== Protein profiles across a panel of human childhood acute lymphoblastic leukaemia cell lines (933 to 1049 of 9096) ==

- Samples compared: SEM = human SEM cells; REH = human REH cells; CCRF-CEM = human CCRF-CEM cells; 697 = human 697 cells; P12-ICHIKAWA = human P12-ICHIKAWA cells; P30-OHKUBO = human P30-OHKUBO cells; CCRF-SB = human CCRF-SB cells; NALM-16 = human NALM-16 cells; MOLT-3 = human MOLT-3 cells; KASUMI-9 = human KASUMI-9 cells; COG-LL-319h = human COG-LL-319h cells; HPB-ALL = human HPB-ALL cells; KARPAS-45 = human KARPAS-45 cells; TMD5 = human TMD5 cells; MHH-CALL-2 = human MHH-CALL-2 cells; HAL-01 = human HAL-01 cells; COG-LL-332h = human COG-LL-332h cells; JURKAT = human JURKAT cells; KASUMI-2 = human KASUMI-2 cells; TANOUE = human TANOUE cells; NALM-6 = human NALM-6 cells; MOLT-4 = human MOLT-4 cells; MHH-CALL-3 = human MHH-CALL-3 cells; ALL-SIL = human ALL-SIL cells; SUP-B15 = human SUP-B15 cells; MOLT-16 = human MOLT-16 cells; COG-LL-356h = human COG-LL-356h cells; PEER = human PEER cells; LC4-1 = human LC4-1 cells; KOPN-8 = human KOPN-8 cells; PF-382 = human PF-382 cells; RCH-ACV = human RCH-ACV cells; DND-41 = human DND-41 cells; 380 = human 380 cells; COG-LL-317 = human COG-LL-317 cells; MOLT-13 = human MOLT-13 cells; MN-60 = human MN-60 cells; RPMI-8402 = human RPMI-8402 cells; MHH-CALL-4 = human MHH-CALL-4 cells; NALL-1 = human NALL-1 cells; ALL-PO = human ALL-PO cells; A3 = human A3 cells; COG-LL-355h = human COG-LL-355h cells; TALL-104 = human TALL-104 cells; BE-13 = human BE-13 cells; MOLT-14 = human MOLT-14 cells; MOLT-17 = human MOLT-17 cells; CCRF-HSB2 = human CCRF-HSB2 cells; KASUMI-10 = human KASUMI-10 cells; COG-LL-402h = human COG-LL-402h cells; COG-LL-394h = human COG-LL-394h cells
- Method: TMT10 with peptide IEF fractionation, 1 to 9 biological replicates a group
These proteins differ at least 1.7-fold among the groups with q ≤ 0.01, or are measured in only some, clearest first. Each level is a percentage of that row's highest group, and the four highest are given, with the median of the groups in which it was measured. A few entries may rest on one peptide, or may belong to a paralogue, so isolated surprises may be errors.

FERM domain-containing protein 4B (FRMD4B) [Q9Y2L6]: SUP-B15 (100), NALM-16 (78), P30-OHKUBO (76), MHH-CALL-2 (70), median of 51 (22); Interferon-induced protein with tetratricopeptide repeats 3 (IFIT3) [O14879]: COG-LL-356h (100), CCRF-SB (59), COG-LL-355h (28), COG-LL-394h (23), median of 51 (10); Focadhesin (FOCAD) [Q5VW36]: CCRF-SB (100), COG-LL-356h (88), A3 (80), KARPAS-45 (77), median of 51 (56); Differentially expressed in FDCP 6 homolog (DEF6) [Q9H4E7]: TALL-104 (100), PEER (96), BE-13 (90), COG-LL-332h (83), median of 51 (54); NEDD4 family-interacting protein 1 (NDFIP1) [Q9BT67]: COG-LL-317 (100), KARPAS-45 (45), MOLT-16 (26), ALL-SIL (18), median of 51 (8); Mannosyl-oligosaccharide 1,2-alpha-mannosidase IA (MAN1A1) [P33908]: COG-LL-355h (100), KASUMI-10 (94), SUP-B15 (81), MHH-CALL-4 (64), median of 51 (15); Phospholipase A-2-activating protein (PLAA) [Q9Y263]: A3 (100), KARPAS-45 (95), BE-13 (93), HPB-ALL (93), median of 51 (74); PBX homeobox 1 (PBX1) [ENSP00000483563.1]: RCH-ACV (100), COG-LL-319h (97), COG-LL-402h (93), 697 (79), median of 45 (8); Delta-1-pyrroline-5-carboxylate dehydrogenase, mitochondrial (ALDH4A1) [P30038]: NALM-6 (100), KASUMI-10 (89), COG-LL-355h (79), LC4-1 (76), median of 51 (47); Kelch-like protein 7 (KLHL7) [Q8IXQ5]: PEER (100), BE-13 (69), A3 (68), MOLT-14 (53), median of 51 (33); Proline-rich protein 14 (PRR14) [Q9BWN1]: HPB-ALL (100), KARPAS-45 (57), PEER (57), MOLT-17 (55), median of 51 (36); UMP-CMP kinase 2, mitochondrial (CMPK2) [Q5EBM0]: PEER (100), COG-LL-332h (97), BE-13 (83), CCRF-HSB2 (67), median of 51 (29); P2X purinoceptor 4 (P2RX4) [Q99571]: COG-LL-355h (100), TALL-104 (80), CCRF-HSB2 (35), MHH-CALL-4 (34), median of 51 (19); two pore segment channel 2 (TPCN2) [ENSP00000445551.1]: A3 (100), MOLT-14 (96), COG-LL-332h (91), P12-ICHIKAWA (89), median of 51 (26); TOX high mobility group box family member 2 (TOX2) [Q96NM4]: COG-LL-317 (100), MOLT-17 (66), KASUMI-10 (50), HPB-ALL (46), median of 46 (7); GTPase IMAP family member 4 (GIMAP4) [Q9NUV9]: TALL-104 (100), RPMI-8402 (85), CCRF-HSB2 (83), SUP-B15 (69), median of 51 (7); Probable serine carboxypeptidase CPVL (CPVL) [Q9H3G5]: TMD5 (100), PF-382 (74), MOLT-4 (59), DND-41 (55), median of 51 (13); Serine/threonine-protein kinase 3 (STK3) [Q13188]: SUP-B15 (100), NALL-1 (57), RCH-ACV (55), ALL-PO (54), median of 51 (35); Cadherin-2 (CDH2) [P19022]: RPMI-8402 (100), MOLT-14 (73), KARPAS-45 (67), 697 (66), median of 51 (19).
unc-13 homolog B (UNC13B) [ENSP00000490228.1]: SEM (100), SUP-B15 (97), KASUMI-2 (91), HAL-01 (78), median of 51 (35); Prostaglandin reductase 1 (PTGR1) [Q14914]: TMD5 (100), COG-LL-394h (57), COG-LL-355h (54), SUP-B15 (44), median of 51 (7); Telomerase protein component 1 (TEP1) [Q99973]: TALL-104 (100), COG-LL-356h (84), CCRF-SB (71), MHH-CALL-2 (50), median of 51 (26); Metaxin-1 (MTX1) [Q13505]: MN-60 (100), JURKAT (98), A3 (92), TANOUE (88), median of 51 (70); Ubiquitin carboxyl-terminal hydrolase 9Y (USP9Y) [O00507]: MN-60 (100), COG-LL-402h (99), 380 (74), KASUMI-9 (68), median of 51 (25); Beta-2-microglobulin (B2M) [P61769]: COG-LL-356h (100), CCRF-SB (91), SUP-B15 (76), TALL-104 (70), median of 51 (30); AP2 associated kinase 1 (AAK1) [ENSP00000485350.1]: DND-41 (100), TALL-104 (94), CCRF-HSB2 (71), NALL-1 (70), median of 51 (40); Ras-related protein Rab-9B (RAB9B) [Q9NP90]: COG-LL-394h (100), JURKAT (52), MOLT-4 (51), PF-382 (51), median of 51 (34); Mothers against decapentaplegic homolog 3 (SMAD3) [P84022]: COG-LL-394h (100), TMD5 (95), MHH-CALL-4 (60), COG-LL-355h (56), median of 51 (31); Paladin (PALD1) [Q9ULE6]: SUP-B15 (100), NALL-1 (71), NALM-6 (70), COG-LL-402h (66), median of 51 (36); Transmembrane protein 168 (TMEM168) [Q9H0V1]: PEER (100), MN-60 (97), KASUMI-2 (92), NALL-1 (91), median of 51 (58); Intercellular adhesion molecule 3 (ICAM3) [P32942]: TALL-104 (100), PEER (78), CCRF-SB (62), COG-LL-355h (60), median of 51 (37); Homeobox protein cut-like 1 (CUX1) [P39880]: COG-LL-402h (100), COG-LL-355h (98), NALL-1 (82), KASUMI-9 (80), median of 51 (49); Protein TANC2 (TANC2) [Q9HCD6]: NALM-6 (100), KARPAS-45 (98), HPB-ALL (98), P12-ICHIKAWA (92), median of 51 (48); BAG family molecular chaperone regulator 2 (BAG2) [O95816]: 697 (100), ALL-SIL (97), JURKAT (92), KARPAS-45 (84), median of 51 (57); Adenylate cyclase type 9 (ADCY9) [O60503]: KASUMI-10 (100), RCH-ACV (76), COG-LL-402h (71), LC4-1 (71), median of 51 (32); Dedicator of cytokinesis protein 6 (DOCK6) [Q96HP0]: KOPN-8 (100), MN-60 (65), 380 (59), TANOUE (43), median of 51 (12); Coiled-coil domain-containing protein 91 (CCDC91) [Q7Z6B0]: KARPAS-45 (100), HPB-ALL (91), RPMI-8402 (80), DND-41 (73), median of 51 (51); Receptor-type tyrosine-protein phosphatase S (PTPRS) [Q13332]: MOLT-3 (100), KARPAS-45 (98), P12-ICHIKAWA (95), NALM-6 (79), median of 51 (15).
Long-chain fatty acid transport protein 1 (SLC27A1) [Q6PCB7]: KASUMI-10 (100), COG-LL-394h (80), COG-LL-355h (79), TMD5 (74), median of 51 (30); Inactive rhomboid protein 2 (RHBDF2) [Q6PJF5]: TALL-104 (100), ALL-PO (89), TANOUE (83), KASUMI-10 (83), median of 51 (41); SH3 domain binding protein 2 (SH3BP2) [ENSP00000348685.5]: COG-LL-394h (100), TALL-104 (54), CCRF-CEM (50), ALL-SIL (45), median of 51 (26); Suppressor of cytokine signaling 2 (SOCS2) [O14508]: KASUMI-10 (100), ALL-PO (98), MHH-CALL-4 (87), HAL-01 (86), median of 51 (10); Large neutral amino acids transporter small subunit 4 (SLC43A2) [Q8N370]: COG-LL-394h (100), COG-LL-402h (78), MHH-CALL-4 (56), COG-LL-317 (38), median of 51 (11); Protein O-glucosyltransferase 2 (POGLUT2) [Q6UW63]: TALL-104 (100), CCRF-HSB2 (90), MOLT-16 (71), MOLT-17 (55), median of 51 (30); E3 ubiquitin-protein ligase DTX1 (DTX1) [Q86Y01]: 380 (100), DND-41 (73), TANOUE (69), MOLT-14 (68), median of 51 (22); DNA dC->dU-editing enzyme APOBEC-3F (APOBEC3F) [Q8IUX4]: KOPN-8 (100), MHH-CALL-2 (94), TMD5 (68), NALL-1 (64), median of 51 (28); Homeobox protein OTX1 (OTX1) [P32242]: KARPAS-45 (100), DND-41 (72), CCRF-HSB2 (66), ALL-PO (60), median of 51 (33); Receptor-type tyrosine-protein kinase FLT3 (FLT3) [P36888]: SEM (100), ALL-PO (20), KOPN-8 (18), KASUMI-10 (18), median of 51 (9); Carbohydrate sulfotransferase 11 (CHST11) [Q9NPF2]: A3 (100), CCRF-CEM (96), COG-LL-332h (89), JURKAT (86), median of 51 (37); S-methyl-5'-thioadenosine phosphorylase (MTAP) [Q13126]: COG-LL-355h (100), SEM (96), ALL-PO (90), DND-41 (77), median of 51 (44); RPA-related protein RADX (RADX) [Q6NSI4]: A3 (100), MOLT-4 (75), HPB-ALL (74), MOLT-14 (64), median of 51 (21); Rho guanine nucleotide exchange factor 40 (ARHGEF40) [Q8TER5]: MHH-CALL-3 (100), 697 (86), SEM (83), RCH-ACV (78), median of 51 (29); StAR-related lipid transfer protein 5 (STARD5) [Q9NSY2]: CCRF-SB (100), MOLT-17 (95), MOLT-16 (84), TALL-104 (79), median of 51 (29); Protein lin-28 homolog B (LIN28B) [Q6ZN17]: P12-ICHIKAWA (100), DND-41 (81), ALL-SIL (69), BE-13 (58), median of 51 (9); LIM domain and actin-binding protein 1 (LIMA1) [Q9UHB6]: CCRF-SB (100), HAL-01 (83), COG-LL-356h (77), BE-13 (71), median of 51 (29); Long-chain-fatty-acid--CoA ligase 1 (ACSL1) [P33121]: KOPN-8 (100), COG-LL-356h (86), CCRF-SB (83), TANOUE (52), median of 51 (22); GIMAP1-GIMAP5 readthrough (GIMAP1-GIMAP5) [ENSP00000477920.1]: TALL-104 (100), PEER (74), RPMI-8402 (66), CCRF-HSB2 (53), median of 51 (10).
ribonuclease T2 (RNASET2) [ENSP00000426059.1]: COG-LL-355h (100), MHH-CALL-4 (87), KASUMI-10 (83), TMD5 (80), median of 51 (18); Kinesin-like protein KIF3A (KIF3A) [Q9Y496]: HPB-ALL (100), JURKAT (88), MOLT-3 (80), MOLT-14 (62), median of 51 (30); Sulfotransferase 1A3 (SULT1A3) [P0DMM9]: P12-ICHIKAWA (100), MOLT-13 (61), ALL-SIL (58), CCRF-CEM (54), median of 51 (11); Protein PBDC1 (PBDC1) [Q9BVG4]: NALM-16 (100), COG-LL-394h (98), COG-LL-355h (89), TMD5 (84), median of 51 (68); semaphorin 4A (SEMA4A) [ENSP00000357269.3]: CCRF-SB (100), MN-60 (88), COG-LL-356h (85), MOLT-16 (80), median of 51 (21); Formin-like protein 1 (FMNL1) [O95466]: TALL-104 (100), COG-LL-317 (63), PEER (59), MOLT-13 (59), median of 51 (42); Rho GTPase-activating protein 4 (ARHGAP4) [P98171]: KASUMI-10 (100), ALL-PO (64), COG-LL-355h (60), TALL-104 (51), median of 51 (31); Calsyntenin-3 (CLSTN3) [Q9BQT9]: TALL-104 (100), COG-LL-317 (46), MOLT-16 (41), MOLT-17 (36), median of 51 (18); G protein-coupled receptor kinase 5 (GRK5) [P34947]: COG-LL-355h (100), DND-41 (72), TALL-104 (66), ALL-SIL (53), median of 51 (23); Antigen peptide transporter 1 (TAP1) [Q03518]: COG-LL-356h (100), TALL-104 (97), CCRF-SB (82), SUP-B15 (64), median of 51 (31); Galectin-8 (LGALS8) [O00214]: COG-LL-355h (100), MHH-CALL-4 (94), MOLT-16 (74), RPMI-8402 (70), median of 51 (51); Interleukin-1 receptor accessory protein (IL1RAP) [Q9NPH3]: KASUMI-10 (100), COG-LL-355h (96), DND-41 (88), MHH-CALL-4 (61), median of 51 (31); DnaJ homolog subfamily C member 12 (DNAJC12) [Q9UKB3]: TANOUE (100), MN-60 (99), ALL-PO (68), MOLT-16 (57), median of 51 (16); Transcription factor PU.1 (SPI1) [P17947]: KASUMI-10 (100), 380 (73), COG-LL-355h (73), COG-LL-319h (72), median of 51 (24); Chloride channel CLIC-like protein 1 (CLCC1) [Q96S66]: ALL-PO (100), COG-LL-355h (92), COG-LL-394h (83), TANOUE (81), median of 51 (42); Microtubule-associated protein 1B (MAP1B) [P46821]: P30-OHKUBO (100), RCH-ACV (78), COG-LL-402h (71), HAL-01 (66), median of 51 (8); Integrin alpha-5 (ITGA5) [P08648]: SUP-B15 (100), LC4-1 (90), RPMI-8402 (77), MHH-CALL-2 (73), median of 51 (31); Long-chain fatty acid transport protein 3 (SLC27A3) [Q5K4L6]: COG-LL-394h (100), SEM (81), REH (64), MHH-CALL-4 (59), median of 51 (17); DNA dC->dU-editing enzyme APOBEC-3C (APOBEC3C) [Q9NRW3]: KOPN-8 (100), TALL-104 (63), MOLT-16 (57), NALM-6 (56), median of 51 (37).
TBC1 domain family member 8B (TBC1D8B) [ENSP00000276175.3]: COG-LL-355h (100), SUP-B15 (78), NALL-1 (68), COG-LL-394h (64), median of 51 (15); COBW domain containing 5 (CBWD5) [ENSP00000405076.2]: MOLT-4 (100), CCRF-CEM (83), COG-LL-319h (79), TANOUE (77), median of 51 (31); Bis(5'-adenosyl)-triphosphatase (FHIT) [P49789]: MN-60 (100), MHH-CALL-2 (90), COG-LL-356h (87), CCRF-SB (70), median of 51 (25); Rho GTPase-activating protein 26 (ARHGAP26) [Q9UNA1]: COG-LL-317 (100), KASUMI-10 (83), MOLT-17 (74), RPMI-8402 (74), median of 51 (51); CD83 antigen (CD83) [Q01151]: COG-LL-356h (100), COG-LL-317 (100), CCRF-SB (86), 697 (79), median of 51 (33); Apoptosis regulator BAX (BAX) [Q07812]: TALL-104 (100), COG-LL-355h (58), COG-LL-356h (53), CCRF-SB (49), median of 51 (31); Zinc finger FYVE domain-containing protein 9 (ZFYVE9) [O95405]: KOPN-8 (100), MHH-CALL-2 (77), KARPAS-45 (77), TMD5 (63), median of 51 (35); Putative ATP-dependent RNA helicase DHX57 (DHX57) [Q6P158]: P12-ICHIKAWA (100), RPMI-8402 (89), BE-13 (87), MOLT-14 (85), median of 51 (65); Centrosomal protein of 70 kDa (CEP70) [Q8NHQ1]: JURKAT (100), KARPAS-45 (89), A3 (73), 697 (61), median of 51 (44); tumor protein p53 inducible protein 11 (TP53I11) [ENSP00000432926.1]: COG-LL-394h (100), COG-LL-402h (50), MHH-CALL-2 (41), RCH-ACV (38), median of 51 (17); Tyrosine-protein kinase Yes (YES1) [P07947]: 697 (100), SEM (78), MHH-CALL-2 (58), NALM-16 (57), median of 51 (36); Solute carrier organic anion transporter family member 4C1 (SLCO4C1) [Q6ZQN7]: BE-13 (100), CCRF-SB (91), COG-LL-356h (54), PEER (35), median of 42 (8); Tyrosine-protein kinase Fgr (FGR) [P09769]: COG-LL-356h (100), CCRF-SB (73), DND-41 (72), HPB-ALL (70), median of 49 (10); Methylcrotonoyl-CoA carboxylase beta chain, mitochondrial (MCCC2) [Q9HCC0]: KASUMI-10 (100), CCRF-SB (92), MN-60 (86), COG-LL-356h (84), median of 51 (56); DNA dC->dU-editing enzyme APOBEC-3D (APOBEC3D) [Q96AK3]: TALL-104 (100), KOPN-8 (90), MOLT-16 (86), MHH-CALL-2 (74), median of 51 (26); ABI gene family member 3 (ABI3) [Q9P2A4]: TALL-104 (100), CCRF-SB (58), ALL-SIL (50), COG-LL-356h (47), median of 51 (19); Neuropilin-1 (NRP1) [O14786]: SUP-B15 (100), KASUMI-10 (61), TMD5 (28), NALM-16 (23), median of 51 (7); Volume-regulated anion channel subunit LRRC8D (LRRC8D) [Q7L1W4]: NALL-1 (100), SUP-B15 (46), ALL-PO (36), 697 (34), median of 51 (24); DENN domain-containing protein 2D (DENND2D) [Q9H6A0]: MHH-CALL-4 (100), TMD5 (71), LC4-1 (70), NALM-16 (70), median of 51 (34).
Lysosomal Pro-X carboxypeptidase (PRCP) [P42785]: TALL-104 (100), COG-LL-355h (73), TMD5 (60), MOLT-14 (59), median of 51 (38); T cell receptor associated transmembrane adaptor 1 (TRAT1) [ENSP00000410097.1]: MOLT-14 (100), MOLT-13 (77), CCRF-CEM (77), DND-41 (75), median of 51 (17); Peptidyl-prolyl cis-trans isomerase FKBP11 (FKBP11) [Q9NYL4]: TANOUE (100), NALM-6 (70), 697 (67), TALL-104 (67), median of 51 (29); ATP binding cassette subfamily C member 3 (ABCC3) [ENSP00000421755.1]: COG-LL-355h (100), MHH-CALL-4 (96), SUP-B15 (87), 380 (72), median of 51 (33); Tumor necrosis factor receptor superfamily member 5 (CD40) [P25942]: COG-LL-356h (100), CCRF-SB (68), MN-60 (23), COG-LL-355h (19), median of 51 (7); 2'-5'-oligoadenylate synthase 1 (OAS1) [P00973]: CCRF-SB (100), COG-LL-356h (95), MN-60 (48), COG-LL-355h (43), median of 51 (15); Sorting nexin-19 (SNX19) [Q92543]: COG-LL-356h (100), CCRF-SB (59), KOPN-8 (58), MHH-CALL-3 (52), median of 51 (36); Testis-expressed protein 30 (TEX30) [Q5JUR7]: TALL-104 (100), CCRF-HSB2 (97), JURKAT (94), A3 (92), median of 51 (49); Caveolae-associated protein 1 (CAVIN1) [Q6NZI2]: RPMI-8402 (100), PEER (74), TMD5 (59), MOLT-3 (44), median of 45 (8); 2-hydroxyacylsphingosine 1-beta-galactosyltransferase (UGT8) [Q16880]: TANOUE (100), KASUMI-9 (62), SEM (61), 697 (60), median of 51 (16); Protein ABHD15 (ABHD15) [Q6UXT9]: TALL-104 (100), KASUMI-10 (100), MHH-CALL-3 (86), NALM-6 (81), median of 51 (46); Flotillin-1 (FLOT1) [O75955]: TALL-104 (100), KASUMI-10 (90), COG-LL-355h (86), MHH-CALL-3 (72), median of 51 (43); Homer protein homolog 1 (HOMER1) [Q86YM7]: ALL-SIL (100), KARPAS-45 (97), CCRF-CEM (76), 697 (76), median of 51 (53); Heat shock 70 kDa protein 4L (HSPA4L) [O95757]: CCRF-SB (100), COG-LL-356h (99), A3 (85), JURKAT (76), median of 51 (18); Inositol polyphosphate-4-phosphatase type I A (INPP4A) [Q96PE3]: TALL-104 (100), COG-LL-317 (43), JURKAT (40), CCRF-HSB2 (35), median of 51 (21); ADP-ribosylation factor-like protein 6 (ARL6) [Q9H0F7]: JURKAT (100), A3 (95), MN-60 (68), CCRF-CEM (68), median of 51 (42); Spermatogenesis-associated protein 2-like protein (SPATA2L) [Q8IUW3]: TALL-104 (100), KASUMI-10 (58), CCRF-HSB2 (46), CCRF-SB (44), median of 51 (25); SLP adapter and CSK-interacting membrane protein (SCIMP) [Q6UWF3]: MHH-CALL-2 (100), CCRF-SB (78), COG-LL-356h (77), TMD5 (32), median of 51 (12); Nuclear factor interleukin-3-regulated protein (NFIL3) [Q16649]: ALL-PO (100), LC4-1 (40), KASUMI-9 (32), REH (31), median of 51 (16).
C-C motif chemokine receptor 9 (CCR9) [ENSP00000348260.2]: COG-LL-317 (100), MOLT-13 (50), MOLT-14 (38), PF-382 (30), median of 45 (5); protein phosphatase 1 regulatory subunit 13B (PPP1R13B) [ENSP00000497343.1]: NALM-16 (100), CCRF-CEM (85), HAL-01 (80), REH (69), median of 51 (31); Protein phosphatase Slingshot homolog 3 (SSH3) [Q8TE77]: SEM (100), REH (68), COG-LL-394h (61), KOPN-8 (58), median of 51 (11).